== Whole-cell proteome of Saccharomyces cerevisiae wild-type and single-eIF4G-isoform strains with and without hydrogen peroxide ==

Budding yeast has two paralogous versions of translation initiation factor eIF4G (eIF4G1 and eIF4G2), the scaffold of the cap-binding eIF4F complex that recruits ribosomes to most mRNAs. The two were long considered functionally redundant, but this study found that eIF4G1 is specifically required for the translational response to oxidative stress. Wild-type BY4742 cells were compared with two engineered strains in the same background, each expressing only eIF4G1 or only eIF4G2 at levels comparable to total eIF4G. Exponentially growing cultures in synthetic glucose medium were either left untreated or exposed to 0.4 mM hydrogen peroxide for 1 h, and whole-cell extracts were analysed.

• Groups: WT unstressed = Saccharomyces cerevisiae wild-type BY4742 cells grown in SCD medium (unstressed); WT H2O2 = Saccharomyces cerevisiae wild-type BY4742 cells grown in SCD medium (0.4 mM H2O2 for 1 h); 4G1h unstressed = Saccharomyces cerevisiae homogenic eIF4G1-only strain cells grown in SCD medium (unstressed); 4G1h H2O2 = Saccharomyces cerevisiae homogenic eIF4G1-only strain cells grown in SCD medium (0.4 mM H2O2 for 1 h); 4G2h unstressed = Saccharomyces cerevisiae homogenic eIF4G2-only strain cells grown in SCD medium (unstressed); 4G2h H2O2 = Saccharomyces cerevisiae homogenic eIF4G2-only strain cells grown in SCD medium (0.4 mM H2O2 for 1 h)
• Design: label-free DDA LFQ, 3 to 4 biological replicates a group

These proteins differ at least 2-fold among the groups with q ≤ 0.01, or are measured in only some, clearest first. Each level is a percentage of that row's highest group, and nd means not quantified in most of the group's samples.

gene	WT unstressed	WT H2O2	4G1h unstressed	4G1h H2O2	4G2h unstressed	4G2h H2O2
GPX2	28	100	29	97	27	89
CCP1	32	96	33	100	33	95
HSP31	23	84	37	100	17	55
YML131W	20	87	nd	96	24	100
TRX2	30	78	40	100	41	88
TRR1	41	100	41	98	41	85
GRE2	27	100	29	88	31	89
YNL134C	30	63	70	100	39	77
SOD2	52	99	53	95	39	100
SCP160	100	72	80	42	51	60
GRX2	45	97	61	100	47	70
TSA1	57	100	63	85	48	78
PRX1	38	80	35	90	43	100
CHA1	87	99	44	57	100	100
APE1	50	83	57	100	55	90
ZEO1	47	41	nd	46	100	nd
HXK1	54	93	64	100	42	79
YLR460C/YCR102C	nd	53	46	100	nd	63
MYO5	74	65	72	48	nd	100
TPS3	100	84	84	61	49	77

The proteins that vary most are largely antioxidant machinery: glutathione peroxidase GPX2, cytochrome c peroxidase CCP1, the peroxiredoxins TSA1 and PRX1, thioredoxin TRX2 with its reductase TRR1, and manganese superoxide dismutase SOD2. Each of these is higher after hydrogen peroxide in all three strains, which is consistent with a classic oxidative-stress response. The glyoxalase HSP31, by contrast, reaches a lower level after peroxide in the eIF4G2-only strain than in the wild type or the eIF4G1-only strain.